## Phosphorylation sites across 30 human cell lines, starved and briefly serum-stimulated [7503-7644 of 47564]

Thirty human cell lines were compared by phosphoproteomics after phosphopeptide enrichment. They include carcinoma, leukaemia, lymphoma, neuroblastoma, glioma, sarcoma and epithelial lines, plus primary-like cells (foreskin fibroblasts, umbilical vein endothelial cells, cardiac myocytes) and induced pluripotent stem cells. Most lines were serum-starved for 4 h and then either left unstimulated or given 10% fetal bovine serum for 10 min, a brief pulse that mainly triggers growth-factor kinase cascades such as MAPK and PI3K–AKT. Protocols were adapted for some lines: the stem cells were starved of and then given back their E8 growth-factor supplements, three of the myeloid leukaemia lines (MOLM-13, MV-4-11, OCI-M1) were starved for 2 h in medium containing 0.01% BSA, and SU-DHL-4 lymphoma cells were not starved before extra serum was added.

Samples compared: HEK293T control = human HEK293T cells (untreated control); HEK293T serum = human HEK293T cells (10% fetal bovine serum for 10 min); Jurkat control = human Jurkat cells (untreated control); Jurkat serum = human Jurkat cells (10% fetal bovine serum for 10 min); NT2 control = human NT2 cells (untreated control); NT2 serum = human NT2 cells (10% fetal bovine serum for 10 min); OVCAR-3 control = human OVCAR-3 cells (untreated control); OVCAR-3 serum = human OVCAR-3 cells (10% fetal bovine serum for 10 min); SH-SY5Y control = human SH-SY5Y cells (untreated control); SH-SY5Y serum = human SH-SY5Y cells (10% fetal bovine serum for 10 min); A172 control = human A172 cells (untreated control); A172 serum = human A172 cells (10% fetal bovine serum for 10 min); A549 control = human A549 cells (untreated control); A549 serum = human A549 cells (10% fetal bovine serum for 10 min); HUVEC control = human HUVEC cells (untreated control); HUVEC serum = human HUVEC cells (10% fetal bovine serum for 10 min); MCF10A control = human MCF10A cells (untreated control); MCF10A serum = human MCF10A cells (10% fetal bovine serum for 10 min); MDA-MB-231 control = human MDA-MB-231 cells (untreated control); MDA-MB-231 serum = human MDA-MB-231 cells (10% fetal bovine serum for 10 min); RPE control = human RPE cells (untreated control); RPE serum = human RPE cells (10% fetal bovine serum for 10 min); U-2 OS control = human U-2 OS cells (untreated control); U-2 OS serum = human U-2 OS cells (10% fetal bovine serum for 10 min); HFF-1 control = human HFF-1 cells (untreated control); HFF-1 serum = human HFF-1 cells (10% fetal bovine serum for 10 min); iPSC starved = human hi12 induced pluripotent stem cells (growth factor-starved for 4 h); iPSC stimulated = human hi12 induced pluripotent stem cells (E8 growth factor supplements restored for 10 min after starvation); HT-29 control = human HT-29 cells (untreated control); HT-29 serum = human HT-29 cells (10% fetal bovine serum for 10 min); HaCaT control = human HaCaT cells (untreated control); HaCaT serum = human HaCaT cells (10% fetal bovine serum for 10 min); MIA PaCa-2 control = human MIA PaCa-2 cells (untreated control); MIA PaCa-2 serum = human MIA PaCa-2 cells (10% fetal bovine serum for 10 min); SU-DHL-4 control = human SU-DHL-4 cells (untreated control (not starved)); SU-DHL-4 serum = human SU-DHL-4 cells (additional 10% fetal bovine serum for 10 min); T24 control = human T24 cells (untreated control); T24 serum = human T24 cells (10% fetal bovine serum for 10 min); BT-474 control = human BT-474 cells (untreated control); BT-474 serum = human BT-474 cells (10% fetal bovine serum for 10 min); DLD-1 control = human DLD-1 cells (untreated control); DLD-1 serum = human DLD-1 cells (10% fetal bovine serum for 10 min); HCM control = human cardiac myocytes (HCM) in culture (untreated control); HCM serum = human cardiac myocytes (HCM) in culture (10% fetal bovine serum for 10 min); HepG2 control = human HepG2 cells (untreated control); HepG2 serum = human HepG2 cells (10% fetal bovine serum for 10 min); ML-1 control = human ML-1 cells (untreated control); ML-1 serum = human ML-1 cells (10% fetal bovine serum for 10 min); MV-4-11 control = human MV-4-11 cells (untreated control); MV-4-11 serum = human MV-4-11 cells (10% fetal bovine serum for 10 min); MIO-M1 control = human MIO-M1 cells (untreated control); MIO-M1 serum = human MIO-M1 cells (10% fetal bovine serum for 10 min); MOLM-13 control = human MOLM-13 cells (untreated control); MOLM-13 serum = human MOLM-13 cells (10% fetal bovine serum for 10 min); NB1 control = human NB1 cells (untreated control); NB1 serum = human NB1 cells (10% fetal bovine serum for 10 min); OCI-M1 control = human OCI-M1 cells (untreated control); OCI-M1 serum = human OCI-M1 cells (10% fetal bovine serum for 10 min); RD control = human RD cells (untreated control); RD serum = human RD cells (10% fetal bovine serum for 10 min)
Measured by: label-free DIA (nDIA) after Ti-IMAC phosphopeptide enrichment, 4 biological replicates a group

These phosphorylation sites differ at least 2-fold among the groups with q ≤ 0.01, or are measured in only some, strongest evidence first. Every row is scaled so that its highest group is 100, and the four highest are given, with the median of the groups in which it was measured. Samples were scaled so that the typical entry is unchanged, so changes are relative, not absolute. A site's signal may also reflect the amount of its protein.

| gene | residue | accession | name | levels |
| --- | --- | --- | --- | --- |
| ANXA2 | S112 | P07355 | Annexin A2 | HFF-1 control (100), MCF10A control (61), HaCaT control (47), RPE control (41), median of 32 (16) |
| TNRC6C | S1218 | Q9HCJ0 | Trinucleotide repeat-containing gene 6C protein | BT-474 control (100), HT-29 control (85), HCM serum (78), HEK293T control (75), median of 50 (17) |
| STRA6 | S605 | Q9BX79 | Receptor for retinol uptake STRA6 | NB1 serum (100), ML-1 serum (46), NB1 control (29), ML-1 control (18), median of 16 (2) |
| CEP170 | S356 | Q5SW79 | Centrosomal protein of 170 kDa | SH-SY5Y control (100), HCM control (68), SH-SY5Y serum (61), RPE control (58), median of 60 (16) |
| MEF2D | S231 | Q14814 | Myocyte-specific enhancer factor 2D | NB1 control (100), NB1 serum (67), MCF10A control (61), HUVEC control (40), median of 54 (11) |
| NOL4L | S130 | Q96MY1 | Nucleolar protein 4-like | HUVEC serum (100), HUVEC control (100), HT-29 control (63), HT-29 serum (58), median of 60 (10) |
| CHD3 | S1549 | Q12873 | Chromodomain-helicase-DNA-binding protein 3 | OCI-M1 control (100), HEK293T control (100), OCI-M1 serum (97), BT-474 control (90), median of 52 (25) |
| RPL13 | S52 | P26373 | Large ribosomal subunit protein eL13 | MOLM-13 serum (100), MOLM-13 control (99), HCM serum (95), SU-DHL-4 control (78), median of 54 (21) |
| SIPA1L1 | S1568 | O43166 | Signal-induced proliferation-associated 1-like protein 1 | HFF-1 control (100), HFF-1 serum (89), OVCAR-3 control (50), DLD-1 serum (45), median of 56 (13) |
| KDM5C | S1359 | P41229 | Lysine-specific demethylase 5C | NT2 control (100), MOLM-13 serum (90), HEK293T control (89), MCF10A control (86), median of 54 (41) |
| DIDO1 | S1617 | Q9BTC0 | Death-inducer obliterator 1 | NT2 serum (100), NT2 control (87), BT-474 serum (85), MV-4-11 serum (84), median of 50 (39) |
| YEATS2 | S1043 | Q9ULM3 | YEATS domain-containing protein 2 | NT2 control (100), Jurkat control (94), Jurkat serum (74), T24 control (69), median of 40 (30) |
| YY1AP1 | S724 | Q9H869 | YY1-associated protein 1 | NT2 control (100), HaCaT control (97), HT-29 control (85), SU-DHL-4 control (76), median of 60 (29) |
| AKNA | S196 | Q7Z591 | Microtubule organization protein AKNA | SU-DHL-4 control (100), SU-DHL-4 serum (93), Jurkat control (77), Jurkat serum (66), median of 28 (7) |
| USPL1 | S909 | Q5W0Q7 | SUMO-specific isopeptidase USPL1 | iPSC stimulated (100), NT2 control (98), iPSC starved (93), NT2 serum (82), median of 44 (30) |
| RGPD4 | S1301 | Q7Z3J3 | RanBP2-like and GRIP domain-containing protein 4 | Jurkat control (100), MIA PaCa-2 control (88), OVCAR-3 serum (79), NT2 control (79), median of 38 (21) |
| HJURP | S185 | Q8NCD3 | Holliday junction recognition protein | Jurkat serum (100), OCI-M1 control (98), OCI-M1 serum (85), BT-474 control (77), median of 54 (31) |
| PARD3 | S1196 | Q8TEW0 | Partitioning defective 3 homolog | RD control (100), SH-SY5Y control (94), iPSC starved (81), MDA-MB-231 control (60), median of 48 (19) |
| TKT | Y275 | P29401 | Transketolase | SU-DHL-4 control (100), SU-DHL-4 serum (79), MV-4-11 control (56), A549 control (52), median of 56 (7) |
| CBX6 | S246 | O95503 | Chromobox protein homolog 6 | T24 control (100), DLD-1 control (77), HaCaT control (68), DLD-1 serum (64), median of 56 (22) |
| ANK2 | T3814 | Q01484 | Ankyrin-2 | NB1 serum (100), NB1 control (88), RD serum (29), RD control (27), median of 34 (4) |
| PIK3AP1 | S642 | Q6ZUJ8 | Phosphoinositide 3-kinase adapter protein 1 | MV-4-11 serum (100), MV-4-11 control (93), OCI-M1 control (39), SU-DHL-4 serum (34), median of 18 (11) |
| RIOK2 | S380 | Q9BVS4 | Serine/threonine-protein kinase RIO2 | HUVEC control (100), iPSC stimulated (78), OVCAR-3 serum (69), iPSC starved (59), median of 52 (9) |
| CLIP2 | S923 | Q9UDT6 | CAP-Gly domain-containing linker protein 2 | HFF-1 control (100), MIO-M1 serum (100), HCM serum (93), MIO-M1 control (92), median of 60 (26) |
| ARHGAP12 | S215 | Q8IWW6 | Rho GTPase-activating protein 12 | MIA PaCa-2 control (100), HFF-1 control (81), A549 control (81), A172 control (77), median of 60 (16) |
| KANSL3 | S271 | Q9P2N6 | KAT8 regulatory NSL complex subunit 3 | Jurkat control (100), OCI-M1 control (87), MOLM-13 serum (85), Jurkat serum (82), median of 44 (17) |
| PRIM2 | T470 | P49643 | DNA primase large subunit | HEK293T control (100), HEK293T serum (85), iPSC starved (48), BT-474 control (48), median of 52 (18) |
| TANC1 | S132 | Q9C0D5 | Protein TANC1 | RD serum (100), OCI-M1 serum (86), RD control (83), OCI-M1 control (82), median of 40 (17) |
| RXRB | T60 | P28702 | Retinoic acid receptor RXR-beta | U-2 OS serum (100), U-2 OS control (57), HUVEC serum (48), Jurkat control (48), median of 44 (11) |
| AMOT | S823 | Q4VCS5 | Angiomotin | HaCaT control (100), HEK293T control (93), BT-474 control (87), BT-474 serum (65), median of 42 (6) |
| USP31 | S914 | Q70CQ4 | Ubiquitin carboxyl-terminal hydrolase 31 | HepG2 control (100), HepG2 serum (99), NB1 control (27), ML-1 control (23), median of 56 (6) |
| VPS13C | S737 | Q709C8 | Intermembrane lipid transfer protein VPS13C | HUVEC control (100), HUVEC serum (92), Jurkat control (74), Jurkat serum (67), median of 46 (31) |
| MDC1 | T1567 | Q14676 | Mediator of DNA damage checkpoint protein 1 | HEK293T serum (100), MOLM-13 serum (97), MOLM-13 control (94), HEK293T control (87), median of 58 (27) |
| SBF1 | T1118 | O95248 | Myotubularin-related protein 5 | HCM control (100), ML-1 control (88), HCM serum (79), HFF-1 control (67), median of 40 (15) |
| PRRC2C | S2260 | Q9Y520 | Protein PRRC2C | iPSC starved (100), iPSC stimulated (92), OVCAR-3 control (83), OVCAR-3 serum (83), median of 60 (30) |
| WNK1 | S2121 | Q9H4A3 | Serine/threonine-protein kinase WNK1 | MDA-MB-231 serum (100), MIA PaCa-2 control (91), MIA PaCa-2 serum (84), ML-1 serum (84), median of 48 (20) |
| LMO7 | S246 | Q8WWI1 | LIM domain only protein 7 | HFF-1 control (100), HFF-1 serum (78), HCM control (43), RPE control (42), median of 60 (3) |
| FAM171A1 | S511 | Q5VUB5 | Protein FAM171A1 | HepG2 control (100), HUVEC control (83), HFF-1 control (80), RPE control (71), median of 34 (11) |
| TOMM70 | T85 | O94826 | Mitochondrial import receptor subunit TOM70 | OVCAR-3 serum (100), OVCAR-3 control (90), Jurkat serum (66), Jurkat control (57), median of 50 (10) |
| C15orf39 | T364 | Q6ZRI6 | Uncharacterized protein C15orf39 | MV-4-11 serum (100), MV-4-11 control (95), ML-1 serum (63), HFF-1 serum (47), median of 44 (6) |
| SIPA1L3 | S1619 | O60292 | Signal-induced proliferation-associated 1-like protein 3 | HT-29 control (100), HT-29 serum (94), A172 control (59), BT-474 control (58), median of 38 (10) |
| SERBP1 | S152 | Q8NC51 | SERPINE1 mRNA-binding protein 1 | A549 control (100), A549 serum (97), DLD-1 control (74), DLD-1 serum (65), median of 60 (25) |
| MAP2K1 | Y316 | Q02750 | Dual specificity mitogen-activated protein kinase kinase 1 | RD serum (100), RD control (89), MCF10A serum (73), MCF10A control (62), median of 40 (19) |
| PIK3R1 | S154 | P27986 | Phosphatidylinositol 3-kinase regulatory subunit alpha | MV-4-11 serum (100), MV-4-11 control (97), HEK293T control (92), Jurkat serum (90), median of 44 (6) |
| LEMD3 | S187 | Q9Y2U8 | Inner nuclear membrane protein Man1 | OVCAR-3 control (100), OVCAR-3 serum (89), iPSC starved (54), T24 serum (53), median of 58 (21) |
| ARFGAP3 | S143 | Q9NP61 | ADP-ribosylation factor GTPase-activating protein 3 | HepG2 serum (100), HCM serum (74), RPE serum (71), HCM control (66), median of 60 (12) |
| CEP120 | S380 | Q8N960 | Centrosomal protein of 120 kDa | SU-DHL-4 control (100), MCF10A control (88), SU-DHL-4 serum (83), MV-4-11 serum (81), median of 38 (30) |
| SRSF6 | S122 | Q13247 | Serine/arginine-rich splicing factor 6 | Jurkat control (100), Jurkat serum (59), HepG2 control (26), SU-DHL-4 control (26), median of 20 (8) |
| TCF7L2 | S179 | Q9NQB0 | Transcription factor 7-like 2 | HT-29 control (100), RPE control (98), DLD-1 control (91), HT-29 serum (76), median of 52 (19) |
| RBM14 | S523 | Q96PK6 | RNA-binding protein 14 | ML-1 control (100), HEK293T control (93), U-2 OS control (73), OVCAR-3 control (72), median of 38 (38) |
| RPS6KA3 | S415 | P51812 | Ribosomal protein S6 kinase alpha-3 | HepG2 serum (100), HepG2 control (78), MCF10A serum (49), MCF10A control (48), median of 60 (6) |
| COBLL1 | S204 | Q53SF7 | Cordon-bleu protein-like 1 | HT-29 serum (100), HT-29 control (84), HaCaT serum (37), MCF10A control (37), median of 28 (3) |
| AHNAK | S4258 | Q09666 | Neuroblast differentiation-associated protein AHNAK | HFF-1 serum (100), HFF-1 control (84), HUVEC serum (48), HUVEC control (43), median of 54 (13) |
| AHNAK | S4002 | Q09666 | Neuroblast differentiation-associated protein AHNAK | HFF-1 serum (100), HFF-1 control (84), HUVEC serum (48), HUVEC control (43), median of 54 (13) |
| AHNAK | S2580 | Q09666 | Neuroblast differentiation-associated protein AHNAK | HFF-1 serum (100), HFF-1 control (84), HUVEC serum (48), HUVEC control (43), median of 54 (13) |
| AHNAK | S4460 | Q09666 | Neuroblast differentiation-associated protein AHNAK | HFF-1 serum (100), HFF-1 control (84), HUVEC serum (48), HUVEC control (43), median of 54 (13) |
| GDAP1 | S11 | Q8TB36 | Ganglioside-induced differentiation-associated protein 1 | NB1 control (100), NB1 serum (100), SH-SY5Y control (67), SH-SY5Y serum (62), median of 60 (12) |
| SMG6 | S831 | Q86US8 | Telomerase-binding protein EST1A | A172 serum (100), Jurkat serum (81), iPSC stimulated (70), MDA-MB-231 serum (61), median of 34 (10) |
| CRKL | S195 | P46109 | Crk-like protein | HUVEC control (100), HUVEC serum (87), ML-1 control (82), iPSC starved (68), median of 20 (40) |
| OXR1 | T73 | Q8N573 | Oxidation resistance protein 1 | HCM control (100), HCM serum (74), MIO-M1 serum (28), HFF-1 control (28), median of 16 (<1) |
| AHNAK | S2185 | Q09666 | Neuroblast differentiation-associated protein AHNAK | HFF-1 control (100), HCM control (65), HFF-1 serum (56), HaCaT control (49), median of 46 (14) |
| RHPN2 | T31 | Q8IUC4 | Rhophilin-2 | OVCAR-3 control (100), OVCAR-3 serum (96), DLD-1 serum (80), DLD-1 control (70), median of 38 (7) |
| DNAAF2 | T703 | Q9NVR5 | Protein kintoun | OVCAR-3 serum (100), iPSC stimulated (55), OVCAR-3 control (55), OCI-M1 serum (47), median of 46 (11) |
| MAP3K2 | S331 | Q9Y2U5 | Mitogen-activated protein kinase kinase kinase 2 | ML-1 serum (100), ML-1 control (93), MCF10A control (69), MIO-M1 serum (69), median of 60 (18) |
| ESS2 | T386 | Q96DF8 | Splicing factor ESS-2 homolog | MV-4-11 control (100), MV-4-11 serum (86), SH-SY5Y serum (65), OCI-M1 control (63), median of 60 (19) |
| MTSS2 | S428 | Q765P7 | Protein MTSS 2 | MIO-M1 control (100), HepG2 control (71), MIO-M1 serum (67), HFF-1 control (64), median of 40 (8) |
| PTPN14 | S486 | Q15678 | Tyrosine-protein phosphatase non-receptor type 14 | A172 serum (100), HUVEC control (91), HUVEC serum (90), A172 control (78), median of 50 (20) |
| ATXN2L | S98 | Q8WWM7 | Ataxin-2-like protein | DLD-1 serum (100), BT-474 serum (65), NB1 serum (63), OVCAR-3 serum (63), median of 40 (26) |
| TPM4 | S179 | P67936 | Tropomyosin alpha-4 chain | HFF-1 control (100), A172 control (80), HUVEC control (78), T24 serum (61), median of 48 (14) |
| AKAP13 | S1507 | Q12802 | A-kinase anchor protein 13 | SU-DHL-4 control (100), MCF10A serum (63), SU-DHL-4 serum (49), HaCaT serum (38), median of 58 (5) |
| CDK14 | S95 | O94921 | Cyclin-dependent kinase 14 | ML-1 serum (100), MIO-M1 serum (73), ML-1 control (56), HCM serum (49), median of 42 (8) |
| CTNND1 | S847 | O60716 | Catenin delta-1 | HaCaT serum (100), HUVEC control (96), HaCaT control (90), HT-29 control (81), median of 52 (14) |
| MREG | S213 | Q8N565 | Melanoregulin | MCF10A serum (100), iPSC stimulated (93), BT-474 control (93), BT-474 serum (91), median of 58 (20) |
| FOXK1 | S223 | P85037 | Forkhead box protein K1 | HEK293T serum (100), HEK293T control (97), A549 control (89), SH-SY5Y control (89), median of 60 (47) |
| ARHGAP17 | S808 | Q68EM7 | Rho GTPase-activating protein 17 | MIO-M1 serum (100), ML-1 serum (92), MV-4-11 control (65), T24 serum (36), median of 52 (4) |
| KMT2A | S518 | Q03164 | Histone-lysine N-methyltransferase 2A | NT2 serum (100), HEK293T serum (94), NT2 control (84), Jurkat control (80), median of 60 (19) |
| FARP1 | S863 | Q9Y4F1 | FERM, ARHGEF and pleckstrin domain-containing protein 1 | HFF-1 serum (100), HFF-1 control (62), A172 control (27), A172 serum (27), median of 40 (7) |
| CCNB2 | S92 | O95067 | G2/mitotic-specific cyclin-B2 | NT2 serum (100), NT2 control (93), Jurkat serum (84), iPSC starved (78), median of 58 (38) |
| AKNA | S1387 | Q7Z591 | Microtubule organization protein AKNA | SU-DHL-4 serum (100), SU-DHL-4 control (94), ML-1 serum (64), MIO-M1 serum (64), median of 58 (9) |
| HECA | S264 | Q9UBI9 | Headcase protein homolog | SU-DHL-4 control (100), SU-DHL-4 serum (81), HEK293T control (71), HEK293T serum (58), median of 50 (17) |
| SUPT16H | T903 | Q9Y5B9 | FACT complex subunit SPT16 | MDA-MB-231 serum (100), MDA-MB-231 control (93), DLD-1 control (85), DLD-1 serum (82), median of 54 (26) |
| BCAS3 | S869 | Q9H6U6 | BCAS3 microtubule associated cell migration factor | RPE control (100), A172 serum (98), BT-474 serum (75), BT-474 control (74), median of 58 (13) |
| EIF2AK2 | S438 | P19525 | Interferon-induced, double-stranded RNA-activated protein kinase | OCI-M1 control (100), OCI-M1 serum (98), ML-1 control (93), SU-DHL-4 control (91), median of 38 (20) |
| ZDHHC5 | T348 | Q9C0B5 | Palmitoyltransferase ZDHHC5 | HFF-1 control (100), A549 serum (59), A549 control (54), RPE control (54), median of 60 (22) |
| SCAMP3 | S32 | O14828 | Secretory carrier-associated membrane protein 3 | MDA-MB-231 serum (100), MCF10A serum (100), MIA PaCa-2 serum (98), RPE serum (81), median of 58 (12) |
| WIZ | S1517 | O95785 | Protein Wiz | BT-474 serum (100), BT-474 control (72), RD serum (67), RD control (66), median of 28 (36) |
| MDM1 | S543 | Q8TC05 | Nuclear protein MDM1 | SU-DHL-4 control (100), SU-DHL-4 serum (98), NB1 serum (45), NB1 control (44), median of 58 (6) |
| HIPK1 | S967 | Q86Z02 | Homeodomain-interacting protein kinase 1 | NT2 control (100), NT2 serum (77), NB1 control (67), NB1 serum (65), median of 54 (41) |
| DMWD | T525 | Q09019 | Dystrophia myotonica WD repeat-containing protein | ML-1 control (100), ML-1 serum (88), HCM control (73), HCM serum (50), median of 34 (7) |
| CSDE1 | S584 | O75534 | Cold shock domain-containing protein E1 | NT2 control (100), Jurkat control (87), Jurkat serum (81), NT2 serum (48), median of 32 (3) |
| KMT2D | S373 | O14686 | Histone-lysine N-methyltransferase 2D | MOLM-13 control (100), MOLM-13 serum (96), U-2 OS serum (75), OCI-M1 control (72), median of 56 (20) |
| RAI14 | S667 | Q9P0K7 | Ankycorbin | HUVEC control (100), HFF-1 control (93), HUVEC serum (89), HFF-1 serum (79), median of 52 (10) |
| RER1 | S95 | O15258 | Protein RER1 | HUVEC serum (100), HUVEC control (61), OVCAR-3 serum (54), T24 serum (40), median of 60 (16) |
| TLN1 | Y1116 | Q9Y490 | Talin-1 | HFF-1 control (100), HFF-1 serum (97), RPE control (93), HUVEC control (86), median of 46 (4) |
| KLHDC4 | S413 | Q8TBB5 | Kelch domain-containing protein 4 | Jurkat serum (100), Jurkat control (82), DLD-1 control (72), DLD-1 serum (69), median of 34 (32) |
| SPATS2L | S531 | Q9NUQ6 | SPATS2-like protein | HCM control (100), MIO-M1 serum (84), RD control (71), ML-1 control (60), median of 36 (13) |
| ZNF704 | S97 | Q6ZNC4 | Zinc finger protein 704 | BT-474 control (100), BT-474 serum (83), SH-SY5Y serum (66), SH-SY5Y control (59), median of 36 (11) |
| AHNAK | S2670 | Q09666 | Neuroblast differentiation-associated protein AHNAK | T24 serum (100), T24 control (93), MIO-M1 control (54), MIO-M1 serum (35), median of 26 (8) |
| CAST | S575 | P20810 | Calpastatin | MCF10A serum (100), HFF-1 control (90), MCF10A control (88), HFF-1 serum (87), median of 60 (20) |
| AMPH | S272 | P49418 | Amphiphysin | MIO-M1 serum (100), HFF-1 serum (83), HCM serum (30), U-2 OS control (12), median of 16 (<1) |
| AHNAK | S4092 | Q09666 | Neuroblast differentiation-associated protein AHNAK | T24 serum (100), T24 control (93), MIO-M1 control (54), MIO-M1 serum (35), median of 24 (9) |
| BUB1 | S655 | O43683 | Mitotic checkpoint serine/threonine-protein kinase BUB1 | NT2 control (100), NT2 serum (81), Jurkat control (76), Jurkat serum (63), median of 58 (34) |
| AHNAK | S5261 | Q09666 | Neuroblast differentiation-associated protein AHNAK | HFF-1 serum (100), HFF-1 control (89), MCF10A serum (39), HaCaT serum (33), median of 46 (6) |
| CSDC2 | S19 | Q9Y534 | Cold shock domain-containing protein C2 | U-2 OS serum (100), HFF-1 serum (78), U-2 OS control (70), A172 serum (35), median of 24 (9) |
| ASAP2 | S770 | O43150 | Arf-GAP with SH3 domain, ANK repeat and PH domain-containing protein 2 | RPE control (100), RPE serum (99), RD control (82), HCM control (78), median of 38 (23) |
| TOP2B | S1452 | Q02880 | DNA topoisomerase 2-beta | MV-4-11 control (100), MV-4-11 serum (58), MCF10A serum (53), ML-1 serum (30), median of 46 (6) |
| SPEG | S2284 | Q15772 | Striated muscle preferentially expressed protein kinase | RD control (100), A172 control (83), RD serum (75), A172 serum (60), median of 16 (2) |
| BRI3BP | S248 | Q8WY22 | BRI3-binding protein | SU-DHL-4 control (100), SU-DHL-4 serum (90), HepG2 control (63), HepG2 serum (60), median of 54 (5) |
| PEX14 | S265 | O75381 | Peroxisomal membrane protein PEX14 | HUVEC serum (100), HUVEC control (96), HFF-1 control (67), HepG2 serum (61), median of 38 (9) |
| TAF9 | T178 | Q16594 | Transcription initiation factor TFIID subunit 9 | OCI-M1 control (100), OCI-M1 serum (85), HEK293T control (74), MV-4-11 control (73), median of 52 (23) |
| MAP4K4 | S830 | O95819 | Mitogen-activated protein kinase kinase kinase kinase 4 | HCM control (100), HepG2 control (83), RD control (82), A172 control (79), median of 60 (18) |
| PDZD2 | S2489 | O15018 | PDZ domain-containing protein 2 | BT-474 control (100), NB1 serum (89), MCF10A control (87), BT-474 serum (81), median of 30 (8) |
| TJP2 | S266 | Q9UDY2 | Tight junction protein 2 | HT-29 serum (100), HT-29 control (92), HaCaT control (87), HaCaT serum (82), median of 60 (21) |
| ZW10 | T438 | O43264 | Centromere/kinetochore protein zw10 homolog | NB1 control (100), SU-DHL-4 serum (66), NB1 serum (65), SU-DHL-4 control (63), median of 60 (9) |
| DENND2B | S515 | P78524 | DENN domain-containing protein 2B | OVCAR-3 control (100), OVCAR-3 serum (96), HFF-1 control (87), HFF-1 serum (86), median of 50 (9) |
| MFSD5 | S440 | Q6N075 | Molybdate-anion transporter | HaCaT control (100), HaCaT serum (78), OVCAR-3 control (75), SU-DHL-4 serum (61), median of 52 (19) |
| DBF4 | S571 | Q9UBU7 | Protein DBF4 homolog A | SH-SY5Y control (100), SH-SY5Y serum (83), NT2 control (62), iPSC starved (42), median of 42 (10) |
| PPP1R37 | S50 | O75864 | Protein phosphatase 1 regulatory subunit 37 | BT-474 control (100), BT-474 serum (94), MIO-M1 control (46), MIO-M1 serum (46), median of 54 (9) |
| TOPBP1 | S853 | Q92547 | DNA topoisomerase 2-binding protein 1 | RD control (100), U-2 OS control (95), RD serum (82), SH-SY5Y serum (78), median of 30 (13) |
| ASAP2 | S855 | O43150 | Arf-GAP with SH3 domain, ANK repeat and PH domain-containing protein 2 | HCM control (100), HCM serum (62), RPE serum (38), HFF-1 serum (28), median of 40 (4) |
| CAPG | S337 | P40121 | Macrophage-capping protein | MIA PaCa-2 serum (100), A172 serum (97), MDA-MB-231 serum (95), A172 control (86), median of 28 (51) |
| EML4 | S869 | Q9HC35 | Echinoderm microtubule-associated protein-like 4 | HepG2 control (100), HepG2 serum (98), SH-SY5Y control (27), SH-SY5Y serum (22), median of 40 (6) |
| MPHOSPH9 | S874 | Q99550 | M-phase phosphoprotein 9 | HEK293T control (100), NB1 control (100), SU-DHL-4 control (94), NB1 serum (94), median of 58 (27) |
| LMNB2 | S419 | Q03252 | Lamin-B2 | T24 serum (100), U-2 OS serum (96), HFF-1 serum (67), MIA PaCa-2 serum (59), median of 44 (32) |
| ABI1 | Y213 | Q8IZP0 | Abl interactor 1 | HCM control (100), HCM serum (61), HUVEC serum (49), U-2 OS control (48), median of 52 (16) |
| DLGAP5 | S332 | Q15398 | Disks large-associated protein 5 | T24 serum (100), HCM serum (98), NB1 serum (71), MIA PaCa-2 serum (68), median of 42 (13) |
| EVI2B | S268 | P34910 | Protein EVI2B | MDA-MB-231 serum (100), MDA-MB-231 control (85), MCF10A control (48), MCF10A serum (46), median of 30 (7) |
| KCNB1 | S457 | Q14721 | Potassium voltage-gated channel subfamily B member 1 | MCF10A control (100), RD control (57), RD serum (38), MCF10A serum (37), median of 20 (7) |
| CCDC124 | S207 | Q96CT7 | Coiled-coil domain-containing protein 124 | MOLM-13 serum (100), MDA-MB-231 control (97), Jurkat serum (94), HEK293T serum (91), median of 40 (28) |
| CUSTOS | T211 | Q96C57 | Protein CUSTOS | Jurkat serum (100), T24 control (96), Jurkat control (95), HEK293T serum (86), median of 50 (34) |
| EIF4H | T220 | Q15056 | Eukaryotic translation initiation factor 4H | MIO-M1 control (100), MIO-M1 serum (98), ML-1 serum (66), OCI-M1 control (64), median of 40 (13) |
| TSC22D4 | S370 | Q9Y3Q8 | TSC22 domain family protein 4 | SU-DHL-4 control (100), SU-DHL-4 serum (84), OCI-M1 control (62), MIA PaCa-2 control (58), median of 48 (18) |
| BET1L | S37 | Q9NYM9 | BET1-like protein | DLD-1 serum (100), HCM serum (98), HFF-1 serum (85), MIO-M1 serum (79), median of 60 (10) |
| PPFIBP1 | S601 | Q86W92 | Liprin-beta-1 | OVCAR-3 control (100), OVCAR-3 serum (85), HCM control (49), HFF-1 control (48), median of 58 (10) |
| NAV1 | S490 | Q8NEY1 | Neuron navigator 1 | NB1 control (100), NB1 serum (96), RD control (53), RD serum (51), median of 42 (8) |
| HINT1 | S102 | P49773 | Adenosine 5'-monophosphoramidase HINT1 | MCF10A serum (100), MCF10A control (92), HepG2 control (78), HUVEC control (65), median of 32 (7) |
| RBM34 | S14 | P42696 | RNA-binding protein 34 | MIA PaCa-2 serum (100), HaCaT serum (80), T24 serum (75), SU-DHL-4 serum (63), median of 60 (7) |
| POM121C | S275 | A8CG34 | Nuclear envelope pore membrane protein POM 121C | Jurkat control (100), Jurkat serum (97), HEK293T serum (81), HEK293T control (81), median of 52 (39) |
| SETX | T2474 | Q7Z333 | Probable helicase senataxin | MIO-M1 serum (100), RD serum (72), RD control (71), ML-1 control (67), median of 56 (13) |
| MME | S4 | P08473 | Neprilysin | SU-DHL-4 control (100), SU-DHL-4 serum (86), HFF-1 control (78), HFF-1 serum (70), median of 26 (17) |
| MIEF1 | S79 | Q9NQG6 | Mitochondrial dynamics protein MIEF1 | HUVEC serum (100), OCI-M1 serum (97), OCI-M1 control (93), HUVEC control (74), median of 60 (18) |
| GTSE1 | S480 | Q9NYZ3 | G2 and S phase-expressed protein 1 | Jurkat serum (100), Jurkat control (95), NB1 control (62), HEK293T control (61), median of 54 (26) |